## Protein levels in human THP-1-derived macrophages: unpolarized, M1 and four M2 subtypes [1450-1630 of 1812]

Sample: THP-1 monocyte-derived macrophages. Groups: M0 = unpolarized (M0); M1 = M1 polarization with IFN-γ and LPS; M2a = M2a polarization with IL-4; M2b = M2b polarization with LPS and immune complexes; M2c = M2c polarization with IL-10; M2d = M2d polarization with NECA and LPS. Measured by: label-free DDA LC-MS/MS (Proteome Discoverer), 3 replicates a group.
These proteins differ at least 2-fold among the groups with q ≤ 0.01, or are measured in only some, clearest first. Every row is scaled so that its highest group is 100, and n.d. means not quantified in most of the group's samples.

ATP-dependent RNA helicase DDX50 (DDX50): M0 = 100, M1 = 29, M2a = 90, M2b = 62, M2c = 64, M2d = 60; Cytoplasmic 60S subunit biogenesis factor ZNF622 (ZNF622): M0 = 94, M1 = 64, M2a = 71, M2b = 44, M2c = 100, M2d = 31; Flotillin-1 (FLOT1): M0 = 70, M1 = 41, M2a = 23, M2b = 40, M2c = 29, M2d = 100; Synaptosomal-associated protein 29 (SNAP29): M0 = 50, M1 = 76, M2a = 96, M2b = 66, M2c = 100, M2d = 67; Osteopontin (SPP1): M0 = 43, M1 = 100, M2a = 46, M2b = 44, M2c = 78, M2d = 57; Gamma-secretase subunit APH-1A (APH1A): M0 = 100, M1 = 93, M2a = 29, M2b = 44, M2c = 46, M2d = 33; Plastin-3 (PLS3): M0 = 55, M1 = 100, M2a = 48, M2b = 55, M2c = 67, M2d = 60; Methylosome subunit pICln (CLNS1A): M0 = 85, M1 = 52, M2a = 100, M2b = 46, M2c = 52, M2d = 43; Transcriptional repressor p66-beta (GATAD2B): M0 = 100, M1 = 100, M2a = 98, M2b = 77, M2c = 41, M2d = 46; Vacuolar protein sorting-associated protein 37B (VPS37B): M0 = 93, M1 = 35, M2a = 56, M2b = 71, M2c = 81, M2d = 100; pre-rRNA 2'-O-ribose RNA methyltransferase FTSJ3 (FTSJ3): M0 = 100, M1 = 48, M2a = 85, M2b = 75, M2c = 55, M2d = 58; Translation initiation factor IF-2, mitochondrial (MTIF2): M0 = 100, M1 = 62, M2a = 71, M2b = 61, M2c = 27, M2d = 68.
Oxysterol-binding protein-related protein 11 (OSBPL11): M0 = 40, M1 = 83, M2a = 74, M2b = 100, M2c = 79, M2d = 99; Sarcoplasmic/endoplasmic reticulum calcium ATPase 3 (ATP2A3): M0 = 28, M1 = 28, M2a = 29, M2b = 31, M2c = 49, M2d = 100; GRAM domain-containing protein 4 (GRAMD4): M0 = 100, M1 = 39, M2a = 44, M2b = 25, M2c = 59, M2d = 34; COP9 signalosome complex subunit 1 (GPS1): M0 = 50, M1 = 92, M2a = 88, M2b = 100, M2c = 85, M2d = 94; Ubiquitin domain-containing protein 1 (UBTD1): M0 = 36, M1 = n.d., M2a = 100, M2b = 31, M2c = 25, M2d = 38; Butyrophilin subfamily 2 member A1 (BTN2A1): M0 = 66, M1 = 42, M2a = 23, M2b = 71, M2c = 35, M2d = 100; NPC intracellular cholesterol transporter 1 (NPC1): M0 = 46, M1 = 100, M2a = 78, M2b = 87, M2c = 49, M2d = 89; RNA helicase aquarius (AQR): M0 = 73, M1 = 35, M2a = 46, M2b = 100, M2c = 47, M2d = 46; HEAT repeat-containing protein 3 (HEATR3): M0 = 100, M1 = 32, M2a = 75, M2b = 63, M2c = 89, M2d = 36; tRNA (guanine(37)-N(1))-methyltransferase (TRMT5): M0 = 52, M1 = 31, M2a = n.d., M2b = 26, M2c = 56, M2d = 100; NFU1 iron-sulfur cluster scaffold homolog, mitochondrial (NFU1): M0 = 64, M1 = 35, M2a = 100, M2b = 81, M2c = 87, M2d = 79; CD81 antigen (CD81): M0 = 48, M1 = 58, M2a = 100, M2b = 70, M2c = 87, M2d = 65.
Protein PAT1 homolog 1 (PATL1): M0 = 60, M1 = 100, M2a = 31, M2b = 33, M2c = 31, M2d = 38; Receptor expression-enhancing protein 3 (REEP3): M0 = 100, M1 = 73, M2a = 64, M2b = 24, M2c = 30, M2d = n.d.; DNA topoisomerase 2-beta (TOP2B): M0 = 100, M1 = 40, M2a = 37, M2b = 43, M2c = 42, M2d = 36; Microtubule nucleation factor SSNA1 (SSNA1): M0 = 97, M1 = n.d., M2a = 90, M2b = 72, M2c = 100, M2d = 39; Serine/threonine-protein kinase N2 (PKN2): M0 = 31, M1 = 26, M2a = 90, M2b = 100, M2c = 87, M2d = 94; OTU domain-containing protein 4 (OTUD4): M0 = 34, M1 = 61, M2a = 100, M2b = 74, M2c = 60, M2d = 84; Copper transport protein ATOX1 (ATOX1): M0 = 66, M1 = 92, M2a = 50, M2b = 92, M2c = 69, M2d = 100; Twinfilin-1 (TWF1): M0 = 45, M1 = 77, M2a = 79, M2b = 100, M2c = 84, M2d = 80; Endonuclease domain-containing 1 protein (ENDOD1): M0 = 65, M1 = 90, M2a = 42, M2b = 62, M2c = 45, M2d = 100; Tumor necrosis factor alpha-induced protein 8-like protein 2 (TNFAIP8L2): M0 = 44, M1 = 84, M2a = 100, M2b = 85, M2c = 73, M2d = 86; NADH-cytochrome b5 reductase 1 (CYB5R1): M0 = 44, M1 = 58, M2a = 49, M2b = 95, M2c = 67, M2d = 100; Docking protein 2 (DOK2): M0 = 65, M1 = 34, M2a = 74, M2b = 67, M2c = 100, M2d = 51.
Phosphatidylinositol 4-kinase alpha (PI4KA): M0 = 100, M1 = 32, M2a = 49, M2b = 50, M2c = 35, M2d = 53; DNA-directed RNA polymerase I subunit RPA43 (POLR1F): M0 = 100, M1 = 30, M2a = 58, M2b = 33, M2c = n.d., M2d = n.d.; Coiled-coil domain-containing protein 134 (CCDC134): M0 = 54, M1 = 100, M2a = 42, M2b = 56, M2c = 96, M2d = 36; Serine/threonine-protein kinase WNK1 (WNK1): M0 = 51, M1 = 58, M2a = 48, M2b = 100, M2c = 46, M2d = 75; Antileukoproteinase (SLPI): M0 = 36, M1 = 72, M2a = 42, M2b = 45, M2c = 43, M2d = 100; Phosphoacetylglucosamine mutase (PGM3): M0 = 63, M1 = 69, M2a = 44, M2b = 87, M2c = 59, M2d = 100; Ceramide synthase 6 (CERS6): M0 = 100, M1 = 57, M2a = 57, M2b = 39, M2c = 50, M2d = 35; Sequestosome-1 (SQSTM1): M0 = 100, M1 = 70, M2a = 59, M2b = 60, M2c = 44, M2d = 52; Far upstream element-binding protein 3 (FUBP3): M0 = 43, M1 = 71, M2a = 81, M2b = 73, M2c = 100, M2d = 78; ATP-dependent zinc metalloprotease YME1L1 (YME1L1): M0 = 100, M1 = 45, M2a = 43, M2b = 74, M2c = 35, M2d = 67; Probable ATP-dependent RNA helicase DDX52 (DDX52): M0 = 100, M1 = 43, M2a = 59, M2b = 37, M2c = 40, M2d = 26; Lysine-specific demethylase 4A (KDM4A): M0 = 100, M1 = 54, M2a = 24, M2b = 38, M2c = 85, M2d = 66.
Double-strand break repair protein MRE11 (MRE11): M0 = 82, M1 = 100, M2a = 44, M2b = 44, M2c = 39, M2d = 29; Transmembrane protein 192 (TMEM192): M0 = 100, M1 = 58, M2a = 37, M2b = 39, M2c = 46, M2d = 36; Zinc finger MIZ domain-containing protein 1 (ZMIZ1): M0 = 91, M1 = 28, M2a = 74, M2b = 40, M2c = 40, M2d = 100; PHD finger-like domain-containing protein 5A (PHF5A): M0 = 100, M1 = 55, M2a = 40, M2b = 61, M2c = 55, M2d = 56; CD99 antigen (CD99): M0 = 97, M1 = 38, M2a = 62, M2b = 52, M2c = 100, M2d = 56; Integrin alpha-6 (ITGA6): M0 = 100, M1 = 25, M2a = 84, M2b = 42, M2c = 59, M2d = 45; DNA-directed RNA polymerase I subunit RPA2 (POLR1B): M0 = 56, M1 = 52, M2a = 48, M2b = 100, M2c = 40, M2d = 43; Echinoderm microtubule-associated protein-like 4 (EML4): M0 = 100, M1 = 39, M2a = 68, M2b = 58, M2c = 68, M2d = 48; Alpha-centractin (ACTR1A): M0 = 38, M1 = 73, M2a = 64, M2b = 100, M2c = 73, M2d = 95; 2-aminoethanethiol dioxygenase (ADO): M0 = 69, M1 = 35, M2a = 81, M2b = 74, M2c = 100, M2d = 67; cAMP-regulated phosphoprotein 19 (ARPP19): M0 = 24, M1 = 51, M2a = 65, M2b = 79, M2c = 100, M2d = 65; COX assembly mitochondrial protein 2 homolog (CMC2): M0 = 100, M1 = 65, M2a = 66, M2b = 44, M2c = 44, M2d = 27.
GPI-anchor transamidase (PIGK): M0 = 38, M1 = 100, M2a = 67, M2b = 60, M2c = 69, M2d = 61; Ceroid-lipofuscinosis neuronal protein 6 (CLN6): M0 = 100, M1 = 46, M2a = 54, M2b = 30, M2c = 81, M2d = 42; Switch-associated protein 70 (SWAP70): M0 = 59, M1 = 100, M2a = 44, M2b = 100, M2c = 89, M2d = 100; Selenide, water dikinase 2 (SEPHS2): M0 = 100, M1 = 91, M2a = 78, M2b = 74, M2c = 62, M2d = 34; Zinc finger CCCH domain-containing protein 11A (ZC3H11A): M0 = 100, M1 = 77, M2a = 38, M2b = 56, M2c = 53, M2d = 53; N-acylglucosamine 2-epimerase (RENBP): M0 = 75, M1 = 73, M2a = 95, M2b = 58, M2c = 100, M2d = 46; Protein LBH (LBH): M0 = n.d., M1 = n.d., M2a = n.d., M2b = 26, M2c = 100, M2d = n.d.; cAMP-dependent protein kinase inhibitor beta (PKIB): M0 = 26, M1 = n.d., M2a = 100, M2b = 33, M2c = 38, M2d = n.d.; Large ribosomal subunit protein bL9m (MRPL9): M0 = 100, M1 = 52, M2a = 56, M2b = 50, M2c = 39, M2d = 48; Splicing regulatory glutamine/lysine-rich protein 1 (SREK1): M0 = 76, M1 = 84, M2a = 38, M2b = 60, M2c = 100, M2d = 44; Cytohesin-4 (CYTH4): M0 = 48, M1 = 26, M2a = 100, M2b = 46, M2c = 77, M2d = 62; Serine/threonine-protein kinase MARK2 (MARK2): M0 = 35, M1 = 57, M2a = 56, M2b = 83, M2c = 100, M2d = 79.
FAS-associated factor 2 (FAF2): M0 = 47, M1 = 79, M2a = 77, M2b = 100, M2c = 73, M2d = 90; Protein phosphatase 1A (PPM1A): M0 = 42, M1 = 69, M2a = 66, M2b = 100, M2c = 81, M2d = 84; Nicastrin (NCSTN): M0 = 63, M1 = 49, M2a = 73, M2b = 64, M2c = 100, M2d = 71; Protein NipSnap homolog 1 (NIPSNAP1): M0 = 39, M1 = 100, M2a = 78, M2b = 77, M2c = 62, M2d = 58; Patatin-like phospholipase domain-containing protein 6 (PNPLA6): M0 = 50, M1 = 54, M2a = 100, M2b = 49, M2c = 89, M2d = 52; Nectin-2 (NECTIN2): M0 = 40, M1 = 100, M2a = 56, M2b = 70, M2c = 53, M2d = 68; UDP-N-acetylglucosamine--dolichyl-phosphate N-acetylglucosaminephosphotransferase (DPAGT1): M0 = 100, M1 = 28, M2a = 33, M2b = 30, M2c = 72, M2d = 31; Protein sprouty homolog 2 (SPRY2): M0 = 100, M1 = n.d., M2a = 38, M2b = n.d., M2c = 87, M2d = n.d.; Large ribosomal subunit protein bL28m (MRPL28): M0 = 100, M1 = 38, M2a = 53, M2b = 51, M2c = 73, M2d = 44; Sterol O-acyltransferase 1 (SOAT1): M0 = 29, M1 = 99, M2a = 64, M2b = 100, M2c = 57, M2d = 86; Cytochrome c oxidase subunit NDUFA4 (NDUFA4): M0 = 100, M1 = 47, M2a = 63, M2b = 54, M2c = 77, M2d = 81; Ataxin-2-like protein (ATXN2L): M0 = 44, M1 = 78, M2a = 100, M2b = 83, M2c = 69, M2d = 82.
LIM domain-containing protein 2 (LIMD2): M0 = 42, M1 = 87, M2a = 97, M2b = 84, M2c = 80, M2d = 100; Transmembrane protein 14C (TMEM14C): M0 = n.d., M1 = 69, M2a = 27, M2b = 49, M2c = 60, M2d = 100; Serine/threonine-protein kinase PRP4 homolog (PRP4K): M0 = 100, M1 = 37, M2a = 45, M2b = 50, M2c = 69, M2d = 38; F-box only protein 30 (FBXO30): M0 = 61, M1 = 26, M2a = 56, M2b = 100, M2c = 39, M2d = 97; BUB3-interacting and GLEBS motif-containing protein ZNF207 (ZNF207): M0 = 100, M1 = 68, M2a = 66, M2b = 59, M2c = 60, M2d = 37; Stromal interaction molecule 1 (STIM1): M0 = 100, M1 = 59, M2a = 50, M2b = 79, M2c = 77, M2d = 80; Tumor necrosis factor receptor type 1-associated DEATH domain protein (TRADD): M0 = 28, M1 = 100, M2a = 59, M2b = 45, M2c = 29, M2d = 57; MAP kinase-activated protein kinase 3 (MAPKAPK3): M0 = 64, M1 = 29, M2a = 86, M2b = 29, M2c = 100, M2d = 37; Proteasome subunit beta type-5 (PSMB5): M0 = 27, M1 = 61, M2a = 100, M2b = 82, M2c = 58, M2d = 87; Splicing factor YJU2 (YJU2): M0 = 29, M1 = 100, M2a = 53, M2b = 51, M2c = 62, M2d = 94; Guanylate kinase (GUK1): M0 = 42, M1 = 87, M2a = 97, M2b = 66, M2c = 100, M2d = 72; Fermitin family homolog 2 (FERMT2): M0 = 36, M1 = 35, M2a = 70, M2b = 90, M2c = 100, M2d = 77.
Protein mago nashi homolog (MAGOH): M0 = 100, M1 = 88, M2a = 47, M2b = 59, M2c = 57, M2d = 69; ADP-ribosylation factor-binding protein GGA1 (GGA1): M0 = 42, M1 = 59, M2a = 69, M2b = 100, M2c = 64, M2d = 72; Equilibrative nucleobase transporter 1 (SLC43A3): M0 = 72, M1 = 70, M2a = 43, M2b = 100, M2c = 76, M2d = 72; Ras-related protein Rab-18 (RAB18): M0 = 50, M1 = 95, M2a = 78, M2b = 100, M2c = 81, M2d = 68; Serine/threonine-protein phosphatase 4 regulatory subunit 2 (PPP4R2): M0 = 100, M1 = 46, M2a = 32, M2b = 74, M2c = 55, M2d = 53; Copine-8 (CPNE8): M0 = 100, M1 = 38, M2a = 30, M2b = 94, M2c = 71, M2d = 92; Actin-related protein 10 (ACTR10): M0 = 44, M1 = 64, M2a = 91, M2b = 88, M2c = 100, M2d = 76; AP2-associated protein kinase 1 (AAK1): M0 = 100, M1 = 68, M2a = 68, M2b = 50, M2c = 67, M2d = 50; Actin-related protein 3B (ACTR3B): M0 = 100, M1 = n.d., M2a = n.d., M2b = n.d., M2c = 26, M2d = n.d.; Double-stranded RNA-binding protein Staufen homolog 1 (STAU1): M0 = 37, M1 = 96, M2a = 82, M2b = 100, M2c = 52, M2d = 91; Unconventional myosin-Ie (MYO1E): M0 = 43, M1 = 61, M2a = 100, M2b = 57, M2c = 98, M2d = 62; Zinc finger and BTB domain-containing protein 7A (ZBTB7A): M0 = 74, M1 = 34, M2a = 55, M2b = 100, M2c = n.d., M2d = 27.
MAX gene-associated protein (MGA): M0 = n.d., M1 = n.d., M2a = n.d., M2b = 43, M2c = 100, M2d = 51; 3-ketoacyl-CoA thiolase, mitochondrial (ACAA2): M0 = 100, M1 = 56, M2a = 90, M2b = 52, M2c = 82, M2d = 47; MAP kinase-activated protein kinase 2 (MAPKAPK2): M0 = 69, M1 = 50, M2a = 51, M2b = 92, M2c = 65, M2d = 100; Disintegrin and metalloproteinase domain-containing protein 10 (ADAM10): M0 = 100, M1 = 46, M2a = 82, M2b = 42, M2c = 69, M2d = 55; ADP-ribosylhydrolase ARH1 (ADPRH): M0 = 46, M1 = 100, M2a = 67, M2b = 87, M2c = 74, M2d = 86; GTPase KRas (KRAS): M0 = 46, M1 = 100, M2a = 38, M2b = 91, M2c = 56, M2d = 93; Acylglycerol kinase, mitochondrial (AGK): M0 = 82, M1 = 70, M2a = 40, M2b = 95, M2c = 51, M2d = 100; Calponin-2 (CNN2): M0 = 92, M1 = 64, M2a = 100, M2b = 57, M2c = 92, M2d = 46; FYVE, RhoGEF and PH domain-containing protein 3 (FGD3): M0 = 83, M1 = 35, M2a = 63, M2b = 96, M2c = 80, M2d = 100; Transmembrane protein 9B (TMEM9B): M0 = 30, M1 = 28, M2a = 89, M2b = 39, M2c = 100, M2d = 34; Torsin-1A-interacting protein 2 (TOR1AIP2): M0 = 45, M1 = 41, M2a = 100, M2b = 67, M2c = 72, M2d = 61; Serine/threonine-protein kinase MRCK beta (CDC42BPB): M0 = 100, M1 = n.d., M2a = 29, M2b = 84, M2c = 84, M2d = 94.
Delta(3,5)-Delta(2,4)-dienoyl-CoA isomerase, mitochondrial (ECH1): M0 = 46, M1 = 100, M2a = 69, M2b = 76, M2c = 63, M2d = 75; Ubiquitin-conjugating enzyme E2 A (UBE2A): M0 = 47, M1 = 35, M2a = 86, M2b = 100, M2c = 69, M2d = 95; U6 snRNA-associated Sm-like protein LSm2 (LSM2): M0 = 50, M1 = 84, M2a = 100, M2b = 72, M2c = 82, M2d = 93; Serine/threonine-protein phosphatase 6 regulatory ankyrin repeat subunit B (ANKRD44): M0 = 45, M1 = 92, M2a = 75, M2b = 62, M2c = 100, M2d = 67; Protein RER1 (RER1): M0 = 92, M1 = 45, M2a = 38, M2b = 47, M2c = 100, M2d = 55; Inositol polyphosphate 1-phosphatase (INPP1): M0 = 35, M1 = 27, M2a = 100, M2b = 55, M2c = 83, M2d = 76; Glucocorticoid modulatory element-binding protein 1 (GMEB1): M0 = 100, M1 = n.d., M2a = 65, M2b = n.d., M2c = 48, M2d = n.d.; Splicing factor 3B subunit 6 (SF3B6): M0 = 100, M1 = 52, M2a = 51, M2b = 55, M2c = 45, M2d = 57; Transformer-2 protein homolog alpha (TRA2A): M0 = 66, M1 = 100, M2a = 44, M2b = 48, M2c = 45, M2d = 44; ADP-ribosylation factor-like protein 1 (ARL1): M0 = 49, M1 = 78, M2a = 83, M2b = 89, M2c = 100, M2d = 88; Stromal cell-derived factor 2 (SDF2): M0 = 39, M1 = 97, M2a = 83, M2b = 100, M2c = 100, M2d = 89; CCAAT/enhancer-binding protein zeta (CEBPZ): M0 = 100, M1 = 40, M2a = 55, M2b = 50, M2c = 58, M2d = 48.
ERO1-like protein beta (ERO1B): M0 = 86, M1 = 89, M2a = 32, M2b = 39, M2c = 76, M2d = 100; Protein PRRC1 (PRRC1): M0 = 42, M1 = 55, M2a = 94, M2b = 45, M2c = 100, M2d = 98; G-protein-signaling modulator 3 (GPSM3): M0 = 47, M1 = 65, M2a = 56, M2b = 100, M2c = 33, M2d = 52; Ribosomal RNA processing protein 1 homolog B (RRP1B): M0 = 60, M1 = 63, M2a = 100, M2b = 46, M2c = 29, M2d = 96; RNA polymerase II-associated protein 3 (RPAP3): M0 = 72, M1 = 49, M2a = 49, M2b = 43, M2c = 100, M2d = 42; Serine/threonine-protein kinase Nek9 (NEK9): M0 = 100, M1 = 47, M2a = 70, M2b = 27, M2c = 52, M2d = 44; Large neutral amino acids transporter small subunit 1 (SLC7A5): M0 = 100, M1 = 92, M2a = 41, M2b = 58, M2c = 49, M2d = 80; NADH dehydrogenase [ubiquinone] flavoprotein 2, mitochondrial (NDUFV2): M0 = 100, M1 = 37, M2a = 63, M2b = 57, M2c = 57, M2d = 64; Haloacid dehalogenase-like hydrolase domain-containing 5 (HDHD5): M0 = 100, M1 = 61, M2a = 54, M2b = 47, M2c = 62, M2d = 84; CUGBP Elav-like family member 1 (CELF1): M0 = 69, M1 = 100, M2a = 84, M2b = 68, M2c = 59, M2d = 50; Phosphatidylinositol 4-phosphate 5-kinase type-1 gamma (PIP5K1C): M0 = 32, M1 = 30, M2a = 57, M2b = 82, M2c = 100, M2d = 66; mRNA cap guanine-N(7) methyltransferase (RNMT): M0 = 46, M1 = 69, M2a = 70, M2b = 100, M2c = 44, M2d = 54.
Haloacid dehalogenase-like hydrolase domain-containing protein 2 (HDHD2): M0 = 41, M1 = 100, M2a = 70, M2b = 71, M2c = 61, M2d = 86; Small ribosomal subunit protein uS2m (MRPS2): M0 = 100, M1 = 34, M2a = 45, M2b = 41, M2c = 39, M2d = 40; Core-binding factor subunit beta (CBFB): M0 = 100, M1 = 64, M2a = 44, M2b = 66, M2c = 53, M2d = 64; Pyridoxal kinase (PDXK): M0 = 42, M1 = 69, M2a = 100, M2b = 83, M2c = 61, M2d = 69; Death-inducer obliterator 1 (DIDO1): M0 = 100, M1 = 38, M2a = 35, M2b = 63, M2c = 37, M2d = 46; Calcineurin subunit B type 1 (PPP3R1): M0 = 86, M1 = 77, M2a = 92, M2b = 79, M2c = 100, M2d = 47; Kinesin-like protein KIF2A (KIF2A): M0 = 100, M1 = 73, M2a = 100, M2b = 57, M2c = 93, M2d = 49; E3 ubiquitin-protein ligase RNF126 (RNF126): M0 = 100, M1 = n.d., M2a = n.d., M2b = 35, M2c = n.d., M2d = 60; Phostensin (PPP1R18): M0 = 34, M1 = 78, M2a = 69, M2b = 100, M2c = 57, M2d = 98; Diacylglycerol O-acyltransferase 1 (DGAT1): M0 = 51, M1 = 100, M2a = 63, M2b = 43, M2c = 55, M2d = 29; Ataxin-3 (ATXN3): M0 = 100, M1 = 77, M2a = 30, M2b = 32, M2c = 65, M2d = 42; Ubiquitin-associated domain-containing protein 2 (UBAC2): M0 = 41, M1 = 75, M2a = 55, M2b = 100, M2c = 56, M2d = 66.
Phosphofurin acidic cluster sorting protein 1 (PACS1): M0 = n.d., M1 = 30, M2a = 42, M2b = 88, M2c = 54, M2d = 100; Dystrobrevin alpha (DTNA): M0 = 68, M1 = 30, M2a = 84, M2b = 76, M2c = 100, M2d = 49; Electron transfer flavoprotein-ubiquinone oxidoreductase, mitochondrial (ETFDH): M0 = 100, M1 = 30, M2a = 67, M2b = 46, M2c = 43, M2d = 46; Methylsterol monooxygenase 1 (MSMO1): M0 = 100, M1 = 36, M2a = 52, M2b = 40, M2c = 38, M2d = 31; Protein FAM91A1 (FAM91A1): M0 = 48, M1 = 52, M2a = 79, M2b = 88, M2c = 100, M2d = 81; cAMP-dependent protein kinase catalytic subunit beta (PRKACB): M0 = 41, M1 = 58, M2a = 100, M2b = 42, M2c = 83, M2d = 38; Protein phosphatase 1B (PPM1B): M0 = 74, M1 = 100, M2a = 81, M2b = 41, M2c = 49, M2d = 38; tRNA (guanine(27)-N(2))-dimethyltransferase (TRMT1L): M0 = 100, M1 = 68, M2a = 69, M2b = 46, M2c = 62, M2d = 41; Transcription factor PU.1 (SPI1): M0 = 100, M1 = 35, M2a = 67, M2b = 63, M2c = 28, M2d = 44; Histone-binding protein RBBP4 (RBBP4): M0 = 100, M1 = 53, M2a = 59, M2b = 54, M2c = 55, M2d = 48; Solute carrier family 67 member A1 (SLC67A1): M0 = 73, M1 = 55, M2a = 73, M2b = 59, M2c = 100, M2d = 36; Large ribosomal subunit protein uL24m (MRPL24): M0 = 100, M1 = 39, M2a = 64, M2b = 51, M2c = 63, M2d = 52.
Nucleoporin Nup43 (NUP43): M0 = 100, M1 = 47, M2a = 64, M2b = 50, M2c = 72, M2d = 51; Interferon regulatory factor 9 (IRF9): M0 = 74, M1 = 100, M2a = 41, M2b = 50, M2c = 47, M2d = 64; Protein YIPF5 (YIPF5): M0 = 45, M1 = n.d., M2a = 100, M2b = 77, M2c = 97, M2d = 92; Protein tyrosine phosphatase type IVA 2 (PTP4A2): M0 = 63, M1 = 35, M2a = 61, M2b = 63, M2c = 100, M2d = 49; Sterol 26-hydroxylase, mitochondrial (CYP27A1): M0 = 100, M1 = 39, M2a = 60, M2b = 68, M2c = 56, M2d = 44; Immunoglobulin-binding protein 1 (IGBP1): M0 = 56, M1 = 37, M2a = 99, M2b = 100, M2c = 84, M2d = 62; Transmembrane protein 245 (TMEM245): M0 = 44, M1 = 100, M2a = 69, M2b = 86, M2c = 87, M2d = 91; Microtubule-associated protein RP/EB family member 3 (MAPRE3): M0 = 32, M1 = 45, M2a = 52, M2b = 100, M2c = 42, M2d = 73; Glycine cleavage system H protein, mitochondrial (GCSH): M0 = 43, M1 = 70, M2a = 92, M2b = 29, M2c = 100, M2d = 63; Protein diaphanous homolog 2 (DIAPH2): M0 = 84, M1 = 86, M2a = 50, M2b = 91, M2c = 58, M2d = 100; Vesicle-associated membrane protein 7 (VAMP7): M0 = 79, M1 = 100, M2a = 66, M2b = 52, M2c = 48, M2d = 45; Cyclic AMP-responsive element-binding protein 1 (CREB1): M0 = 100, M1 = 93, M2a = 47, M2b = 50, M2c = 53, M2d = 54.
PC4 and SFRS1-interacting protein (PSIP1): M0 = 100, M1 = 56, M2a = 58, M2b = 44, M2c = 64, M2d = 56.